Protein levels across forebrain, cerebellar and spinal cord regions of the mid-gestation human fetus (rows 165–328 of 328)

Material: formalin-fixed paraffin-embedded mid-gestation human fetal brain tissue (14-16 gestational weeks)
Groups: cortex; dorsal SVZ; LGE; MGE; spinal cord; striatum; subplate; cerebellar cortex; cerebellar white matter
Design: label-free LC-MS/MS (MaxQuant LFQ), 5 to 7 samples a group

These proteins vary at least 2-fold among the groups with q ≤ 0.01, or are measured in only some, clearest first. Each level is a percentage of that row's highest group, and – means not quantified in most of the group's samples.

symbol	protein_name	cortex	dorsal SVZ	LGE	MGE	spinal cord	striatum	subplate	cerebellar cortex	cerebellar white matter
DUT	Deoxyuridine 5'-triphosphate nucleotidohydrolase, mitochondrial	–	38	58	100	–	–	–	–	–
CLTC	Clathrin heavy chain 1	48	51	35	26	100	60	51	60	76
PAFAH1B3	Platelet-activating factor acetylhydrolase IB subunit alpha1	73	66	91	62	39	100	83	65	67
GNB2	Guanine nucleotide-binding protein G(I)/G(S)/G(T) subunit beta-2	43	40	30	36	100	42	73	48	–
MATR3	Matrin-3	100	38	38	45	25	48	44	47	36
LMNB1	Lamin-B1	94	69	95	100	30	72	53	62	57
ATAT1	Alpha-tubulin N-acetyltransferase 1	64	47	23	35	39	63	100	61	54
HSPA9	Stress-70 protein, mitochondrial	76	46	45	65	100	52	48	76	64
IGSF8	Immunoglobulin superfamily member 8	26	41	–	24	85	37	100	24	77
ALCAM	CD166 antigen	33	–	–	–	100	–	62	–	–
IMPDH2	Inosine-5'-monophosphate dehydrogenase 2	65	84	100	97	–	57	34	42	54
DNAJB2	DnaJ homolog subfamily B member 2	45	35	–	–	100	57	100	86	75
PPP3CB	Serine/threonine-protein phosphatase 2B catalytic subunit beta isoform	67	47	–	–	70	58	100	77	65
MAP1LC3B/MAP1LC3B2	Microtubule-associated protein 1 light chain 3 beta	43	57	26	–	80	53	100	55	–
PRKAR2A	cAMP-dependent protein kinase type II-alpha regulatory subunit	44	32	–	35	100	–	79	–	85
TPPP	Tubulin polymerization-promoting protein	–	–	–	–	100	–	72	26	47
ACOT7	Cytosolic acyl coenzyme A thioester hydrolase	48	50	29	36	74	62	100	64	57
NAP1L1	Nucleosome assembly protein 1-like 1	43	100	71	94	–	53	45	48	48
NCL	Nucleolin	67	52	81	100	41	91	52	56	48
ATP5F1B	ATP synthase F(1) complex subunit beta, mitochondrial	73	44	43	47	100	43	52	81	74
CAMK2B	Calcium/calmodulin-dependent protein kinase type II subunit beta	45	–	–	–	100	58	66	43	53
RPS19	Small ribosomal subunit protein eS19	80	58	90	100	41	50	44	41	49
SPTBN1	Spectrin beta chain, non-erythrocytic 1	35	37	39	33	100	38	68	38	57
PAXX	Protein PAXX	49	72	88	100	–	60	43	38	48
SPIN1	Spindlin-1	100	33	65	67	–	66	43	36	31
MDH1	Malate dehydrogenase, cytoplasmic	58	41	60	57	91	100	79	58	58
HNRNPM	Heterogeneous nuclear ribonucleoprotein M	92	62	100	74	37	59	38	70	50
IRGQ	Immunity-related GTPase family Q protein	64	71	59	50	45	87	100	83	62
GNAO1	Guanine nucleotide-binding protein G(o) subunit alpha	56	45	44	45	94	66	100	39	65
MACROH2A2	Core histone macro-H2A.2	100	27	64	51	32	84	45	80	76
PTBP2	Polypyrimidine tract-binding protein 2	100	51	78	34	32	81	73	52	45
ALDH9A1	4-trimethylaminobutyraldehyde dehydrogenase	31	100	86	72	68	37	40	64	78
ATP6V1G2	V-type proton ATPase subunit G 2	31	26	26	26	100	41	57	46	41
RPL6	Large ribosomal subunit protein eL6	98	69	77	100	43	70	55	44	54
PCBP1	Poly(rC)-binding protein 1	100	89	91	87	44	82	68	61	73
RAB2A/RAB2B	Ras-related protein Rab-2A	65	36	47	41	60	75	100	49	61
RDX	Radixin	29	78	100	100	54	69	50	46	69
MAP1B	Microtubule-associated protein 1B	73	66	62	43	61	79	100	65	67
HNRNPD	Heterogeneous nuclear ribonucleoprotein D0	100	61	83	77	35	90	43	54	41
ALB	Albumin	82	100	54	38	58	33	37	68	54
SV2A	Synaptic vesicle glycoprotein 2A	–	–	–	–	100	–	51	–	27
VAMP2	Vesicle-associated membrane protein 2	–	–	–	–	100	33	84	47	45
ATP5F1D	ATP synthase F(1) complex subunit delta, mitochondrial	58	42	35	58	100	39	37	45	47
MTHFD1	C-1-tetrahydrofolate synthase, cytoplasmic	32	93	100	91	61	58	53	51	58
CEP170	Centrosomal protein of 170 kDa	100	59	49	34	41	95	85	78	69
AP2A1	AP-2 complex subunit alpha-1	62	54	34	43	94	53	100	67	85
HP1BP3	Heterochromatin protein 1-binding protein 3	100	35	53	59	39	82	34	59	60
SEPTIN3	Neuronal-specific septin-3	88	46	49	37	100	71	76	83	69
DCTPP1	dCTP pyrophosphatase 1	47	81	71	100	–	46	49	53	47
YBX1	Y-box-binding protein 1	100	49	77	71	50	65	56	50	37
PITHD1	PITH domain-containing protein 1	48	36	–	44	72	64	100	87	65
RBM39	RNA-binding protein 39	80	55	94	80	39	100	50	69	69
IGSF21	Immunoglobulin superfamily member 21	88	–	–	–	54	51	100	28	39
CS	Citrate synthase, mitochondrial	67	37	49	69	100	51	50	45	70
NOVA1	RNA-binding protein Nova-1	51	–	–	–	100	41	56	–	43
SNRPD3	Small nuclear ribonucleoprotein Sm D3	60	51	91	100	36	71	42	53	30
SET/SETSIP	Protein SET	71	68	77	100	43	85	45	65	52
BCL11B	B-cell lymphoma/leukemia 11B	31	–	–	–	–	100	–	–	–
MYO5A	Unconventional myosin-Va	45	29	–	–	100	46	68	41	53
CNRIP1	CB1 cannabinoid receptor-interacting protein 1	64	–	53	55	96	47	100	43	58
PRDX5	Peroxiredoxin-5, mitochondrial	73	49	42	42	91	74	99	94	100
SYNCRIP	Heterogeneous nuclear ribonucleoprotein Q	100	65	67	72	41	64	34	45	41
RANBP1	Ran-specific GTPase-activating protein	35	57	100	60	–	36	–	33	38
PLXNA4	Plexin-A4	59	100	50	38	78	85	94	–	–
DLST	Dihydrolipoyllysine-residue succinyltransferase component of 2-oxoglutarate dehydrogenase complex, mitochondrial	75	39	44	56	100	45	62	81	60
HNRNPC	Heterogeneous nuclear ribonucleoproteins C1/C2	100	67	85	86	33	77	39	58	57
PRDX1	Peroxiredoxin-1	76	100	59	53	60	48	64	65	78
GPC2	Glypican-2	40	72	72	41	–	98	100	55	74
FABP3	Fatty acid-binding protein, heart	56	–	–	–	100	38	99	32	56
CTBP1	C-terminal-binding protein 1	100	45	56	51	49	46	54	55	53
TUBB2A	Tubulin beta-2A chain	41	27	–	–	100	39	90	56	40
ISOC1	Isochorismatase domain-containing protein 1	34	–	60	69	100	77	92	–	–
HNRNPR	Heterogeneous nuclear ribonucleoprotein R	100	40	57	65	40	61	28	57	45
TRA2A	Transformer-2 protein homolog alpha	100	40	55	56	32	63	57	47	48
PRKACB	cAMP-dependent protein kinase catalytic subunit beta	96	42	35	38	100	81	99	64	94
PTPRS	Receptor-type tyrosine-protein phosphatase S	33	61	–	–	82	68	100	–	72
SRM	Spermidine synthase	55	94	43	36	32	100	65	47	33
MAT2A	S-adenosylmethionine synthase isoform type-2	56	100	96	99	–	70	40	51	53
ARF1/ARF3	ADP-ribosylation factor 1	80	42	52	74	67	77	100	47	98
IQGAP1	Ras GTPase-activating-like protein IQGAP1	30	87	63	73	–	–	–	86	100
RPS18	Small ribosomal subunit protein uS13	100	61	70	93	42	58	44	58	51
RPL18	Large ribosomal subunit protein eL18	100	37	62	95	38	59	42	58	55
GARS1	Glycine--tRNA ligase	78	68	43	46	100	75	90	73	53
RCC2	Protein RCC2	45	55	100	81	–	60	37	39	34
TOP1	DNA topoisomerase 1	60	–	100	78	–	70	–	39	–
ILF2	Interleukin enhancer-binding factor 2	83	52	84	100	47	83	48	84	61
PSPC1	Paraspeckle component 1	95	45	53	59	52	100	76	79	86
YWHAB	14-3-3 protein beta/alpha	38	56	40	43	100	70	75	68	82
PPA1	Inorganic pyrophosphatase	46	100	65	56	35	53	55	55	51
GRB2	Growth factor receptor-bound protein 2	100	56	58	49	82	66	94	72	67
TP53BP1	TP53-binding protein 1	100	40	42	43	57	60	62	71	67
MACROH2A1	Core histone macro-H2A.1	93	52	99	100	37	80	39	93	69
RAB14	Ras-related protein Rab-14	60	44	59	44	79	80	100	49	74
RPL22	Large ribosomal subunit protein eL22	100	68	78	100	61	63	46	51	46
HNRNPA1/HNRNPA1L2	Heterogeneous nuclear ribonucleoprotein A1	100	54	63	61	37	67	48	80	48
AFP	Alpha-fetoprotein	85	100	64	42	73	34	53	98	67
IGSF3	Immunoglobulin superfamily member 3	64	54	45	34	64	65	70	63	100
ACAT2	Acetyl-CoA acetyltransferase, cytosolic	59	100	45	36	50	54	58	50	48
HNRNPH1	Heterogeneous nuclear ribonucleoprotein H	100	39	53	56	35	64	43	73	46
SFPQ	Splicing factor, proline- and glutamine-rich	100	43	52	56	35	77	40	57	52
NPM1	Nucleophosmin	74	50	64	100	37	80	35	46	58
HNRNPU	Heterogeneous nuclear ribonucleoprotein U	83	70	100	79	42	49	35	92	51
EDF1	Endothelial differentiation-related factor 1	49	57	100	89	–	47	–	67	52
NUDT3	Diphosphoinositol polyphosphate phosphohydrolase 1	54	48	54	56	58	100	89	55	49
BRSK1	Serine/threonine-protein kinase BRSK1	47	42	–	–	87	79	100	76	62
LSM2	U6 snRNA-associated Sm-like protein LSm2	87	93	100	85	42	90	45	76	63
CA8	Carbonic anhydrase-related protein	–	–	–	–	–	–	–	100	42
FARSB	Phenylalanine--tRNA ligase beta subunit	83	42	41	52	100	84	64	74	78
TPM4	Tropomyosin alpha-4 chain	36	61	74	54	59	63	58	100	55
RPL31	Large ribosomal subunit protein eL31	58	60	75	100	38	61	37	54	53
GSTP1	Glutathione S-transferase P	39	100	78	87	46	49	48	55	61
SNRPA1	U2 small nuclear ribonucleoprotein A'	86	90	100	91	49	76	51	91	60
ELAVL3	ELAV-like protein 3	100	49	47	49	38	98	64	65	55
NACA	Nascent polypeptide-associated complex subunit alpha	72	71	86	100	49	49	55	52	55
PGRMC1	Membrane-associated progesterone receptor component 1	47	51	75	89	71	96	100	90	71
QDPR	Dihydropteridine reductase	49	78	45	42	100	53	65	44	63
MDH2	Malate dehydrogenase, mitochondrial	92	54	44	65	100	65	62	69	64
PCBP2	Poly(rC)-binding protein 2	91	73	82	100	47	69	59	56	70
HNRNPAB	Heterogeneous nuclear ribonucleoprotein A/B	75	57	100	85	–	68	60	58	40
HSPD1	60 kDa heat shock protein, mitochondrial	85	65	68	100	98	43	43	78	51
MTCL3	Microtubule cross-linking factor 3	92	91	–	42	78	85	100	96	71
RPS8	Small ribosomal subunit protein eS8	88	53	74	100	51	79	48	79	63
RBMX/RBMXL1	RNA-binding motif protein, X chromosome	100	58	76	80	40	87	67	64	62
RPL4	Large ribosomal subunit protein uL4	67	50	85	95	42	100	48	66	50
TMSB15B/TMSB15A	Thymosin beta-15B	54	95	98	100	52	92	90	40	40
SERPINB9/SERPINB8	Serpin B9	–	–	–	–	100	43	76	–	–
RPL8	Large ribosomal subunit protein uL2	100	56	63	90	58	63	45	56	75
ELAVL2	ELAV-like protein 2	100	45	67	66	59	52	78	59	59
PA2G4	Proliferation-associated protein 2G4	80	72	72	100	51	56	47	46	56
HSPA5	Endoplasmic reticulum chaperone BiP	60	76	68	66	95	51	50	100	74
PDIA3	Protein disulfide-isomerase A3	52	58	65	82	100	67	42	79	80
HSD17B4	Peroxisomal multifunctional enzyme type 2	57	46	44	51	100	63	54	73	83
LIN7C/LIN7A	Protein lin-7 homolog C	44	58	54	46	67	56	100	65	56
RNH1	Ribonuclease inhibitor	52	83	74	100	–	68	46	–	66
NUMA1	Nuclear mitotic apparatus protein 1	56	100	92	98	–	68	–	68	43
RPL13	Large ribosomal subunit protein eL13	100	58	95	97	59	65	57	54	47
EFNB3	Ephrin-B3	–	44	–	–	70	49	100	49	73
RPS11	Small ribosomal subunit protein uS17	100	65	68	82	52	68	45	49	61
FGG	Fibrinogen gamma chain	23	27	36	–	100	–	–	49	20
PLPPR3	Phospholipid phosphatase-related protein type 3	46	47	–	–	88	65	100	–	46
KRAS	GTPase KRas	58	78	–	60	100	61	99	45	73
RAN	GTP-binding nuclear protein Ran	71	82	100	93	47	66	52	62	64
CFL2	Cofilin-2	51	77	–	73	100	–	–	–	47
ALDH5A1	Succinate-semialdehyde dehydrogenase, mitochondrial	–	–	–	–	100	47	81	–	64
MCM7	DNA replication licensing factor MCM7	–	100	64	79	–	–	–	50	49
WDR1	WD repeat-containing protein 1	49	77	99	80	98	100	71	74	89
ABHD10	Palmitoyl-protein thioesterase ABHD10, mitochondrial	–	–	–	–	100	–	–	–	49
DARS1	Aspartate--tRNA ligase, cytoplasmic	67	82	87	91	88	74	50	80	100
AMPH	Amphiphysin	–	–	–	–	100	–	78	45	52
RNASEH2C	Ribonuclease H2 subunit C	–	47	59	100	–	–	–	–	–
ACBD7	Acyl-CoA-binding domain-containing protein 7	–	93	79	100	70	–	–	–	54
SCG2	Secretogranin-2	–	–	–	–	100	–	45	–	–
CDH13	Cadherin-13	–	–	–	–	100	–	52	–	53
APOB	Apolipoprotein B-100	–	50	–	–	–	–	–	100	–
VTN	Vitronectin	57	61	100	48	58	–	–	55	44
COX5A	Cytochrome c oxidase subunit 5A, mitochondrial	52	–	–	–	100	47	62	–	45
DCC	Netrin receptor DCC	–	74	–	–	–	–	59	54	100
GPC1	Glypican-1	–	65	100	76	–	82	74	–	–
ACTC1/ACTA1	Actin, alpha cardiac muscle 1	79	–	–	–	–	–	–	81	100
SFN	14-3-3 protein sigma	–	–	–	–	–	–	91	100	80
SATB2/SATB1	DNA-binding protein SATB2	100	–	–	–	–	–	–	–	–
SNCG	Gamma-synuclein	–	–	–	–	100	–	–	–	–
CNTNAP1	Contactin-associated protein 1	–	–	–	–	100	–	–	–	–
TPPP3	Tubulin polymerization-promoting protein family member 3	–	–	–	–	100	–	–	–	–